Mouse lung proteins over seven days of infection with pandemic H1N1, H5N1 and H5N1 mutant influenza viruses

Adult C57BL/6J mice were infected intranasally with the 2009 pandemic H1N1 strain A/California/04/2009, the highly pathogenic avian H5N1 strain A/Vietnam/1203/2004, or H5N1 viruses carrying mutations in NS1 or PB2. Lungs were sampled 1, 2, 4 and 7 days later, alongside time-matched mock-inoculated mice. NS1 is the viral protein that counters the host interferon response, and PB2 is a subunit of the viral polymerase that influences host adaptation and virulence. Proteins were measured by label-free LC-MS/MS spectral counting.

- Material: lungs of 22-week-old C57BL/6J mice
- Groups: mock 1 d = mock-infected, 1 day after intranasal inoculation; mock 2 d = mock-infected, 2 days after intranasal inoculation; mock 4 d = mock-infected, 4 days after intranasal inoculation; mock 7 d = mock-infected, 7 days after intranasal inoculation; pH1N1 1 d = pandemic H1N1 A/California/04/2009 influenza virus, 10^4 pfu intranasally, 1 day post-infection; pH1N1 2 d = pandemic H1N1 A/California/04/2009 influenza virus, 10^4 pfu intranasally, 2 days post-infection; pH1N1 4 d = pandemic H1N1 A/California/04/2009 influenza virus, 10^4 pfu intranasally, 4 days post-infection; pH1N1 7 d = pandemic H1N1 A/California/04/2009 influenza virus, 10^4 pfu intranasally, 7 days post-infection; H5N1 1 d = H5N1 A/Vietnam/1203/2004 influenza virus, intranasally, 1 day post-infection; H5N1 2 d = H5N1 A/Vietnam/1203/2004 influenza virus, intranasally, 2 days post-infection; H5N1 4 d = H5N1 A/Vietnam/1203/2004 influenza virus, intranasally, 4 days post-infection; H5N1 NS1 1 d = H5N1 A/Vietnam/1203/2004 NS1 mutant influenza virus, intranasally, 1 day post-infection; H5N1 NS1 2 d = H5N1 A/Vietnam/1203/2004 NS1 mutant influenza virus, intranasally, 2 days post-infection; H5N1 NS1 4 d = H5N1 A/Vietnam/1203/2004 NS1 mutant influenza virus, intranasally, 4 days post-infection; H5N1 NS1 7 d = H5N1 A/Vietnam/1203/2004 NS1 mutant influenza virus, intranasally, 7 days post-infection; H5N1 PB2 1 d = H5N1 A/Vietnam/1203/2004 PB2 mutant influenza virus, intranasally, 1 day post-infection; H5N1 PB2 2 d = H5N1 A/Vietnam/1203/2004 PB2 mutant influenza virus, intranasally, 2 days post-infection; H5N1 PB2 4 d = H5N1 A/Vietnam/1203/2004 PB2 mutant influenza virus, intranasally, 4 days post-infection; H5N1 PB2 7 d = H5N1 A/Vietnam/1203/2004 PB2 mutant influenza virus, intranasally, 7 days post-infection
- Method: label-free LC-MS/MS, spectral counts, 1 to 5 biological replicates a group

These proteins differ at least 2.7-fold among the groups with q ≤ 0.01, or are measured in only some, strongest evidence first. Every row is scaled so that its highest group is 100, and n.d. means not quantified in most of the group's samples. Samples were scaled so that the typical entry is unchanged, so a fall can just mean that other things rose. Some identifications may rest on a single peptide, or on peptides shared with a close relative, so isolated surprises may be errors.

Gene name	Protein	mock 1 d	mock 2 d	mock 4 d	mock 7 d	pH1N1 1 d	pH1N1 2 d	pH1N1 4 d	pH1N1 7 d	H5N1 1 d	H5N1 2 d	H5N1 4 d	H5N1 NS1 1 d	H5N1 NS1 2 d	H5N1 NS1 4 d	H5N1 NS1 7 d	H5N1 PB2 1 d	H5N1 PB2 2 d	H5N1 PB2 4 d	H5N1 PB2 7 d
Itih3	Inter-alpha-trypsin inhibitor heavy chain H3	12	5	8	5	11	5	39	33	15	10	93	6	19	70	100	6	5	5	33
Gc	Vitamin D-binding protein	22	21	27	35	9	7	55	53	16	25	86	18	59	55	100	24	42	29	60
Hp	Haptoglobin	10	n.d.	9	13	15	8	43	37	25	30	100	5	23	76	83	4	6	4	39
Fgb	Fibrinogen beta chain	23	33	15	61	40	61	85	73	33	54	86	46	65	100	99	39	33	36	73
Itih4	Inter alpha-trypsin inhibitor, heavy chain 4	21	11	9	14	17	11	40	13	16	37	100	14	24	63	88	21	13	7	36
C3	Complement C3	33	21	15	35	30	21	61	45	32	45	79	17	47	75	100	26	26	18	58
Cp	Ceruloplasmin	30	24	20	15	24	25	40	39	33	31	100	21	27	51	95	22	22	11	39
Serpina3m	Serine protease inhibitor A3M	18	14	18	15	15	13	29	16	14	7	100	16	18	31	80	14	13	13	18
Cfb	Complement factor B	n.d.	12	10	23	8	28	31	34	15	39	49	n.d.	20	50	100	8	12	7	43
Iqgap1	Ras GTPase-activating-like protein IQGAP1	26	77	50	26	16	61	41	62	36	100	50	59	61	72	84	63	38	64	56
Hpx	Hemopexin	29	28	19	21	30	28	46	54	33	45	100	24	35	66	92	27	25	25	46
Gbp2	Guanylate-binding protein 2	n.d.	7	8	n.d.	n.d.	47	33	88	29	30	47	17	40	48	100	21	n.d.	20	61
Serpina3n	Serine protease inhibitor A3N	n.d.	n.d.	11	n.d.	n.d.	n.d.	26	13	n.d.	n.d.	100	n.d.	15	34	44	12	n.d.	n.d.	12
Alb	Albumin	35	29	54	44	31	31	54	40	26	35	100	36	58	67	97	40	57	31	66
Wars1	Tryptophan--tRNA ligase, cytoplasmic	55	46	49	9	27	80	44	86	52	45	66	80	74	53	100	43	19	31	80
Ifit1	Antiviral innate immune response effector IFIT1	n.d.	n.d.	n.d.	n.d.	n.d.	n.d.	43	38	n.d.	9	9	n.d.	15	30	100	n.d.	n.d.	n.d.	n.d.
Hrg	Histidine-rich glycoprotein	12	n.d.	10	13	21	17	32	31	9	29	80	11	24	53	100	9	10	8	34
Cyp2f2	Cytochrome P450 2F2	61	66	56	57	62	57	16	20	68	64	47	100	80	41	13	93	73	72	55
Cbr2	Carbonyl reductase [NADPH] 2	94	49	72	96	91	72	58	62	83	56	61	72	58	56	23	61	85	100	57
Oat	Ornithine aminotransferase, mitochondrial	96	64	73	51	94	80	60	53	58	100	52	67	58	51	15	87	72	70	79
Dpysl2	Dihydropyrimidinase-related protein 2	83	68	88	100	90	66	70	67	91	87	77	90	67	71	35	89	96	82	90
Fgg	Fibrinogen gamma chain	37	48	27	44	44	39	59	73	36	74	78	35	50	85	100	42	39	38	51
Ca1	Carbonic anhydrase 1	85	55	59	80	84	78	75	67	97	100	92	49	79	48	34	57	89	55	62
Por	NADPH--cytochrome P450 reductase	69	93	77	88	91	71	36	34	85	88	67	54	84	47	32	100	98	97	79

Most of the varying proteins are plasma and acute-phase proteins, such as inter-alpha-trypsin inhibitor chains, haptoglobin, hemopexin, ceruloplasmin and complement factors. These peak in wild-type H5N1 at day 4 and NS1-mutant H5N1 at day 7, consistent with leakage of plasma into inflamed lung. The interferon-induced proteins IFIT1 and GBP2 are highest in NS1-mutant lungs at day 7 and are also raised in pH1N1-infected lungs at days 4 and 7. Meanwhile the club-cell enzyme Cyp2f2 falls in pH1N1-infected lungs at days 4 and 7 and in NS1-mutant lungs at day 7. Several of the infected groups rest on a single animal, so their individual values are noisy.